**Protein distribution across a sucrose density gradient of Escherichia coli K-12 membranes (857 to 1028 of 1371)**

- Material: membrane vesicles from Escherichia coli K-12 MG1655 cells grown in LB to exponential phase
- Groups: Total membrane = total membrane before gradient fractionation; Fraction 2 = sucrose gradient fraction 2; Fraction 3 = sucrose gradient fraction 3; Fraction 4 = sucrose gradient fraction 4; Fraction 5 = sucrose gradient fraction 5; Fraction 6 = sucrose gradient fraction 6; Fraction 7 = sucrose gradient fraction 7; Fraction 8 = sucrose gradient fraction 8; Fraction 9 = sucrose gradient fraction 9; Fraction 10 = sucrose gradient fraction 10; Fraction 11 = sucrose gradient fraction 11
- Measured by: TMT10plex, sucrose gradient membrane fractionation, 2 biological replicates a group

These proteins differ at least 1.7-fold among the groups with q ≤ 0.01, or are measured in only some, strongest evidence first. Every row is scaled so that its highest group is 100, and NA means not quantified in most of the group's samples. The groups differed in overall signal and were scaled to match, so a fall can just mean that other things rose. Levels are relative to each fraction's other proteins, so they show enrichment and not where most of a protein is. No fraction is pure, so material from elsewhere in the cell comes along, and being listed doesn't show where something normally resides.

| gene | Total membrane | Fraction 2 | Fraction 3 | Fraction 4 | Fraction 5 | Fraction 6 | Fraction 7 | Fraction 8 | Fraction 9 | Fraction 10 | Fraction 11 |
| --- | --- | --- | --- | --- | --- | --- | --- | --- | --- | --- | --- |
| mdtB | 62 | 59 | 89 | 100 | 89 | 72 | 59 | 44 | 42 | 48 | 50 |
| wzzE | 68 | 51 | 75 | 100 | 94 | 78 | 63 | 42 | 39 | 50 | 46 |
| gcvA | 58 | 100 | 54 | 46 | 51 | 58 | 62 | 81 | 80 | 79 | 82 |
| mtgA | 67 | 61 | 87 | 100 | 94 | 75 | 65 | 50 | 47 | 51 | 55 |
| yrfF | 57 | 60 | 82 | 100 | 86 | 70 | 59 | 42 | 39 | 47 | 46 |
| pckA | 65 | 56 | 54 | 51 | 56 | 62 | 72 | 89 | 100 | 90 | 100 |
| wzzB | 70 | 58 | 82 | 100 | 96 | 81 | 63 | 43 | 40 | 50 | 52 |
| secG | 100 | 43 | 55 | 77 | 80 | 66 | 65 | 33 | 31 | 39 | 33 |
| srlD | 69 | 62 | 42 | 48 | 48 | 54 | 77 | 95 | 100 | 80 | 55 |
| narY | 51 | 68 | 88 | 100 | 80 | 61 | 50 | 39 | 42 | 50 | 56 |
| grcA | 53 | 37 | 31 | 34 | 39 | 44 | 53 | 63 | 63 | 58 | 100 |
| pncB | 58 | 47 | 46 | 53 | 55 | 63 | 76 | 97 | 100 | 82 | 67 |
| tcyN | 68 | 70 | 93 | 100 | 90 | 75 | 63 | 50 | 46 | 54 | 58 |
| gatD | 62 | 55 | 41 | 51 | 50 | 57 | 71 | 100 | 84 | 63 | 66 |
| tsaB | 71 | 45 | 44 | 50 | 54 | 60 | 78 | 100 | 90 | 78 | 77 |
| alx | 66 | 64 | 87 | 100 | 96 | 80 | 65 | 51 | 46 | 67 | 54 |
| eptC | 61 | 63 | 87 | 100 | 84 | 71 | 61 | 51 | 48 | 58 | 51 |
| thiI | 64 | 66 | 47 | 50 | 50 | 61 | 78 | 100 | 96 | 80 | 71 |
| tar | 60 | 53 | 73 | 100 | 90 | 71 | 61 | 44 | 40 | 52 | 50 |
| yibT | 78 | 40 | 35 | 29 | 30 | 31 | 39 | 60 | 78 | 81 | 100 |
| pdxA | 71 | 30 | 22 | 43 | 47 | 54 | 87 | 100 | 91 | 44 | 49 |
| nikC | 61 | 66 | 86 | 100 | 84 | 70 | 59 | 46 | 40 | 45 | 54 |
| ycaM | 59 | 66 | 89 | 100 | 86 | 70 | 55 | 41 | 38 | 47 | 47 |
| lsrR | 61 | 55 | 48 | 50 | 50 | 55 | 72 | 100 | 97 | 81 | 76 |
| yqeJ | 65 | 46 | 75 | 100 | 91 | 73 | 56 | 40 | 42 | 47 | 45 |
| prfB | 46 | 48 | 38 | 33 | 36 | 37 | 42 | 53 | 58 | 60 | 100 |
| rplT | 56 | 100 | 47 | 50 | 54 | 58 | 58 | 66 | 72 | 78 | 85 |
| ydcT | 62 | 66 | 92 | 100 | 86 | 68 | 56 | 44 | 44 | 59 | 57 |
| entS | 54 | 55 | 88 | 100 | 72 | 58 | 46 | 34 | 39 | 55 | 49 |
| thrS | 67 | 72 | 53 | 54 | 54 | 66 | 81 | 100 | 99 | 87 | 85 |
| ynfC | 63 | 62 | 87 | 100 | 85 | 73 | 64 | 51 | 46 | 47 | 44 |
| trmJ | 67 | 55 | 47 | 49 | 52 | 57 | 77 | 100 | 98 | 77 | 69 |
| hybB | 53 | 68 | 89 | 100 | 78 | 71 | 59 | 47 | 49 | 60 | 57 |
| phoU | 63 | 63 | 45 | 49 | 50 | 55 | 73 | 100 | 98 | 80 | 71 |
| yeiH | 68 | 67 | 91 | 100 | 91 | 73 | 63 | 43 | 37 | 50 | 51 |
| yheT | 62 | 85 | 100 | 93 | 72 | 62 | 50 | 42 | 42 | 50 | 52 |
| fabI | 71 | 50 | 46 | 51 | 53 | 62 | 80 | 100 | 96 | 79 | 70 |
| mlaE | 61 | 52 | 79 | 100 | 87 | 64 | 56 | 46 | 39 | 47 | 50 |
| gshA | 68 | 59 | 44 | 63 | 64 | 68 | 77 | 100 | 96 | 97 | 80 |
| mrdA | 59 | 49 | 79 | 100 | 84 | 70 | 62 | 45 | 40 | 46 | 44 |
| yaeH | 56 | 100 | 84 | 67 | 52 | 44 | 46 | 46 | 47 | 54 | 75 |
| ydgA | 70 | 56 | 83 | 100 | 87 | 73 | 67 | 52 | 45 | 52 | 47 |
| fadD | 65 | 81 | 86 | 100 | 86 | 73 | 60 | 46 | 44 | 56 | 67 |
| pbpG | 48 | 100 | 54 | 44 | 46 | 48 | 51 | 60 | 60 | 66 | 60 |
| narI | 55 | 67 | 89 | 100 | 82 | 63 | 45 | 37 | 43 | 56 | 60 |
| aroH | 66 | 54 | 40 | 51 | 54 | 63 | 74 | 87 | 86 | 78 | 100 |
| secE | 74 | 74 | 82 | 100 | 97 | 83 | 59 | 38 | 33 | 50 | 58 |
| gsiA | 61 | 75 | 93 | 100 | 84 | 68 | 58 | 48 | 46 | 61 | 61 |
| mrdB | 61 | 53 | 82 | 100 | 86 | 69 | 63 | 47 | 42 | 50 | 48 |
| fnr | 67 | 79 | 52 | 55 | 52 | 60 | 82 | 96 | 100 | 83 | 79 |
| evgS | 63 | 63 | 86 | 100 | 89 | 72 | 62 | 52 | 45 | 56 | 53 |
| pflA | 56 | 44 | 37 | 41 | 43 | 52 | 68 | 87 | 92 | 78 | 100 |
| ybjJ | 49 | 80 | 92 | 100 | 76 | 70 | 58 | 49 | 46 | 57 | 57 |
| yhgE | 59 | 63 | 89 | 100 | 78 | 67 | 55 | 43 | 42 | 47 | 65 |
| ligA | 64 | 55 | 50 | 54 | 57 | 66 | 80 | 100 | 96 | 81 | 70 |
| lsrD | 59 | 64 | 94 | 100 | 73 | 62 | 55 | 39 | 41 | 58 | 45 |
| yhjV | 58 | 57 | 86 | 100 | 100 | 82 | 54 | 33 | 33 | 51 | 39 |
| yfaY | 66 | 58 | 46 | 52 | 58 | 67 | 78 | 100 | 92 | 78 | 84 |
| obgE | 73 | 58 | 52 | 55 | 59 | 68 | 83 | 100 | 95 | 78 | 77 |
| lpxD | 44 | 100 | 56 | 44 | 36 | 36 | 37 | 53 | 51 | 51 | 62 |
| lgt | 62 | 60 | 90 | 100 | 78 | 64 | 64 | 37 | 33 | 39 | 39 |
| yjeM | 68 | 69 | 85 | 100 | 83 | 70 | 65 | 47 | 43 | 48 | 54 |
| fecE | 75 | 61 | 78 | 100 | 94 | 74 | 68 | 49 | 44 | 60 | 54 |
| rsmI | 68 | 43 | 35 | 37 | 41 | 46 | 66 | 93 | 100 | 79 | 89 |
| dinF | 65 | 58 | 74 | 100 | 87 | 77 | 66 | 47 | 45 | 61 | 52 |
| suhB | 63 | 100 | 56 | 47 | 46 | 52 | 72 | 85 | 85 | 80 | 60 |
| tdk | 63 | 71 | 60 | 44 | 40 | 54 | 58 | 67 | 73 | 85 | 100 |
| waaZ | 60 | 77 | 86 | 100 | 87 | 78 | 64 | 48 | 44 | 54 | 51 |
| smrB | 59 | 44 | 47 | 37 | 39 | 50 | 64 | 99 | 99 | 93 | 100 |
| folP | 75 | 48 | 42 | 49 | 55 | 62 | 78 | 100 | 98 | 71 | 68 |
| ettA | 66 | 57 | 48 | 48 | 51 | 61 | 77 | 100 | 100 | 85 | 87 |
| dksA | 70 | 43 | 42 | 43 | 49 | 58 | 71 | 100 | 96 | 85 | 87 |
| sspA | 79 | 43 | 45 | 47 | 54 | 64 | 80 | 100 | 97 | 85 | 87 |
| hypE | 76 | 54 | 39 | 51 | 55 | 57 | 82 | 100 | 87 | 65 | 62 |
| nlpA | 65 | 87 | 95 | 100 | 90 | 75 | 63 | 46 | 40 | 48 | 49 |
| lrhA | 74 | 52 | 40 | 53 | 59 | 67 | 83 | 97 | 100 | 75 | 74 |
| rfbC | 63 | 42 | 24 | 40 | 44 | 59 | 71 | 100 | 85 | 67 | 85 |
| pcm | 66 | 40 | 42 | 46 | 51 | 58 | 68 | 87 | 92 | 87 | 100 |
| sieB | 61 | 55 | 95 | 100 | 96 | 73 | 60 | 38 | 42 | 47 | 56 |
| mrcB | 61 | 47 | 80 | 100 | 87 | 72 | 61 | 47 | 43 | 50 | 53 |
| ftnB | 32 | 93 | 69 | 52 | 46 | 55 | 46 | 63 | 85 | 100 | 77 |
| pgpB | 69 | 46 | 84 | 100 | 85 | 79 | 63 | 45 | 35 | 53 | 47 |
| glnP | 59 | 62 | 83 | 100 | 85 | 67 | 61 | 43 | 35 | 47 | 47 |
| flhA | 52 | 58 | 80 | 100 | 82 | 63 | 48 | 33 | 38 | 41 | 49 |
| btsR | 66 | 57 | 43 | 46 | 50 | 57 | 75 | 98 | 100 | 84 | 79 |
| proS | 73 | 69 | 55 | 49 | 52 | 61 | 79 | 100 | 98 | 81 | 77 |
| yggS | 80 | 49 | 43 | 62 | 60 | 75 | 91 | 100 | 88 | 76 | 71 |
| exuT | 61 | 77 | 100 | 99 | 89 | 75 | 57 | 46 | 41 | 61 | 52 |
| tmk | 69 | 45 | 37 | 46 | 52 | 63 | 78 | 100 | 94 | 73 | 74 |
| glyA | 70 | 59 | 49 | 54 | 58 | 61 | 72 | 82 | 88 | 90 | 100 |
| trkG | 59 | 59 | 85 | 100 | 84 | 66 | 54 | 40 | 41 | 48 | 48 |
| dppA | 78 | 58 | 53 | 60 | 77 | 90 | 89 | 92 | 94 | 100 | 94 |
| mreC | 67 | 45 | 77 | 100 | 93 | 79 | 69 | 51 | 44 | 51 | 50 |
| malG | 67 | 54 | 81 | 100 | 85 | 67 | 64 | 50 | 42 | 48 | 50 |
| rmuC | 64 | 54 | 74 | 100 | 94 | 79 | 66 | 54 | 49 | 57 | 56 |
| ybhG | 66 | 49 | 76 | 100 | 93 | 82 | 70 | 55 | 48 | 54 | 54 |
| proV | 66 | 80 | 94 | 100 | 83 | 64 | 56 | 45 | 43 | 53 | 59 |
| fecC | 64 | 51 | 78 | 100 | 87 | 69 | 56 | 41 | 38 | 38 | 46 |
| fucK | 65 | 44 | 48 | 52 | 53 | 59 | 77 | 100 | 100 | 94 | 75 |
| menC | 88 | 65 | 37 | 60 | 65 | 75 | 81 | 100 | 77 | 57 | 81 |
| mutL | 66 | 60 | 44 | 48 | 51 | 55 | 74 | 97 | 100 | 83 | 83 |
| nanK | 63 | 43 | 47 | 45 | 48 | 50 | 66 | 96 | 100 | 81 | 73 |
| ratA | 80 | 35 | 34 | 36 | 43 | 44 | 66 | 100 | 97 | 83 | 83 |
| basR | 58 | 55 | 36 | 43 | 42 | 50 | 69 | 92 | 94 | 76 | 100 |
| sppA | 60 | 53 | 84 | 100 | 83 | 69 | 62 | 50 | 43 | 49 | 46 |
| dtpB | 53 | 74 | 85 | 100 | 77 | 62 | 57 | 44 | 40 | 52 | 49 |
| aldA | 58 | 71 | 40 | 36 | 43 | 51 | 62 | 74 | 81 | 81 | 100 |
| valS | 67 | 62 | 53 | 56 | 59 | 70 | 82 | 97 | 100 | 86 | 80 |
| moeB | 67 | 44 | 38 | 44 | 43 | 56 | 69 | 100 | 94 | 71 | 62 |
| wecE | 48 | 37 | 28 | 52 | 45 | 51 | 62 | 100 | 81 | 56 | 64 |
| mqo | 59 | 100 | 95 | 82 | 62 | 54 | 53 | 50 | 48 | 49 | 49 |
| yebQ | 59 | 73 | 97 | 100 | 83 | 72 | 59 | 46 | 46 | 54 | 59 |
| murC | 63 | 57 | 47 | 49 | 50 | 58 | 76 | 100 | 96 | 79 | 67 |
| rimL | 62 | 37 | 33 | 38 | 41 | 47 | 71 | 100 | 84 | 67 | 91 |
| ydbH | 72 | 45 | 55 | 75 | 75 | 74 | 85 | 99 | 100 | 98 | 76 |
| mnmG | 66 | 84 | 47 | 49 | 54 | 57 | 75 | 100 | 92 | 76 | 73 |
| rsd | 72 | 39 | 28 | 34 | 53 | 68 | 80 | 100 | 100 | 77 | 74 |
| dnaK | 66 | 93 | 100 | 93 | 77 | 56 | 49 | 52 | 51 | 54 | 67 |
| cmk | 92 | 50 | 39 | 51 | 61 | 71 | 87 | 100 | 95 | 80 | 97 |
| araH | 69 | 78 | 88 | 100 | 89 | 75 | 68 | 50 | 46 | 58 | 58 |
| murE | 72 | 57 | 51 | 58 | 58 | 67 | 80 | 98 | 100 | 85 | 79 |
| ispA | 62 | 56 | 48 | 47 | 46 | 52 | 67 | 100 | 93 | 72 | 76 |
| appC | 53 | 53 | 92 | 100 | 81 | 64 | 50 | 38 | 45 | 58 | 60 |
| yddA | 57 | 60 | 96 | 100 | 85 | 67 | 49 | 39 | 31 | 59 | 49 |
| acnB | 67 | 53 | 48 | 54 | 56 | 66 | 80 | 100 | 91 | 77 | 90 |
| rsmA | 78 | 93 | 49 | 49 | 52 | 54 | 80 | 98 | 100 | 90 | 73 |
| modC | 61 | 69 | 89 | 100 | 81 | 66 | 55 | 42 | 40 | 49 | 48 |
| murD | 70 | 48 | 51 | 67 | 59 | 71 | 81 | 97 | 100 | 93 | 84 |
| trhO | 64 | 66 | 52 | 51 | 53 | 61 | 75 | 96 | 100 | 78 | 71 |
| mmuP | 48 | 60 | 97 | 100 | 74 | 68 | 54 | 36 | 36 | 60 | 46 |
| ruvC | 74 | 93 | 47 | 48 | 54 | 61 | 69 | 90 | 99 | 96 | 100 |
| rplR | 55 | 100 | 49 | 46 | 47 | 46 | 50 | 58 | 62 | 64 | 64 |
| leuE | 55 | 63 | 81 | 100 | 77 | 58 | 50 | 41 | 36 | 39 | 53 |
| galE | 71 | 49 | 48 | 62 | 67 | 68 | 82 | 100 | 98 | 88 | 71 |
| lapA | 72 | 42 | 72 | 100 | 89 | 77 | 62 | 37 | 39 | 52 | 37 |
| tesB | 66 | 45 | 39 | 52 | 56 | 63 | 80 | 100 | 86 | 68 | 65 |
| nmpC | 68 | 48 | 56 | 68 | 64 | 67 | 80 | 100 | 97 | 89 | 72 |
| blc | 69 | 38 | 50 | 82 | 69 | 63 | 76 | 96 | 100 | 95 | 83 |
| tdcB | 64 | 58 | 50 | 52 | 56 | 61 | 75 | 100 | 92 | 73 | 68 |
| fhuB | 65 | 65 | 85 | 100 | 84 | 69 | 60 | 49 | 43 | 57 | 61 |
| ubiI | 55 | 55 | 53 | 45 | 46 | 53 | 64 | 76 | 77 | 74 | 100 |
| dgcE | 66 | 56 | 80 | 100 | 89 | 72 | 62 | 50 | 44 | 50 | 55 |
| tktA | 78 | 75 | 51 | 54 | 60 | 66 | 79 | 92 | 100 | 96 | 89 |
| idnO | 61 | 55 | 32 | 46 | 52 | 60 | 78 | 99 | 95 | 100 | 88 |
| pdeC | 62 | 67 | 87 | 100 | 87 | 70 | 55 | 44 | 49 | 64 | 59 |
| rimP | 69 | 67 | 50 | 44 | 47 | 48 | 57 | 74 | 59 | 63 | 100 |
| sucC | 65 | 61 | 52 | 49 | 51 | 56 | 69 | 87 | 97 | 86 | 100 |
| melA | 56 | 45 | 58 | 41 | 47 | 53 | 70 | 100 | 98 | 90 | 84 |
| gltD | 61 | 56 | 46 | 49 | 49 | 56 | 70 | 93 | 100 | 78 | 80 |
| cdh | 62 | 63 | 84 | 100 | 87 | 75 | 61 | 50 | 49 | 57 | 57 |
| sanA | 78 | 50 | 81 | 94 | 100 | 87 | 77 | 61 | 54 | 62 | 59 |
| hprR | 60 | 55 | 41 | 48 | 51 | 58 | 71 | 100 | 99 | 81 | 76 |
| yjjX | 73 | 43 | 45 | 50 | 52 | 59 | 81 | 100 | 92 | 71 | 66 |
| amiA | 58 | 91 | 54 | 43 | 46 | 52 | 62 | 89 | 95 | 100 | 94 |
| yhgF | 73 | 98 | 63 | 54 | 55 | 63 | 79 | 100 | 97 | 81 | 78 |
| asnB | 63 | 55 | 49 | 55 | 54 | 62 | 79 | 100 | 98 | 82 | 86 |
| cpxR | 62 | 100 | 52 | 41 | 43 | 51 | 63 | 73 | 74 | 54 | 57 |
| ybhR | 70 | 44 | 71 | 90 | 100 | 87 | 62 | 46 | 39 | 49 | 35 |
| hscA | 72 | 52 | 48 | 55 | 60 | 68 | 81 | 100 | 88 | 70 | 72 |
| ldhA | 73 | 62 | 43 | 56 | 63 | 70 | 76 | 94 | 100 | 87 | 94 |
| yejM | 61 | 53 | 84 | 100 | 85 | 67 | 57 | 45 | 40 | 46 | 50 |
| eptA | 54 | 54 | 74 | 100 | 71 | 63 | 57 | 35 | 44 | 52 | 53 |
| fusA | 72 | 66 | 54 | 56 | 58 | 69 | 86 | 100 | 94 | 79 | 74 |
| hypB | 79 | 44 | 41 | 54 | 58 | 69 | 85 | 100 | 91 | 73 | 99 |
| kefB | 56 | 72 | 86 | 100 | 80 | 62 | 53 | 42 | 40 | 50 | 51 |
| malX | 59 | 64 | 92 | 100 | 84 | 69 | 60 | 46 | 42 | 48 | 46 |
| tpiA | 56 | 38 | 43 | 47 | 46 | 49 | 57 | 63 | 66 | 79 | 100 |
| frmA | 63 | 57 | 45 | 48 | 49 | 59 | 73 | 94 | 100 | 84 | 94 |
| talB | 79 | 51 | 46 | 49 | 57 | 63 | 71 | 76 | 83 | 80 | 100 |
| yceM | 43 | 97 | 46 | 31 | 31 | 34 | 42 | 62 | 61 | 67 | 100 |
| metR | 54 | 53 | 52 | 53 | 50 | 46 | 68 | 94 | 100 | 97 | 92 |
| rpsO | 47 | 100 | 55 | 43 | 44 | 50 | 52 | 61 | 63 | 67 | 57 |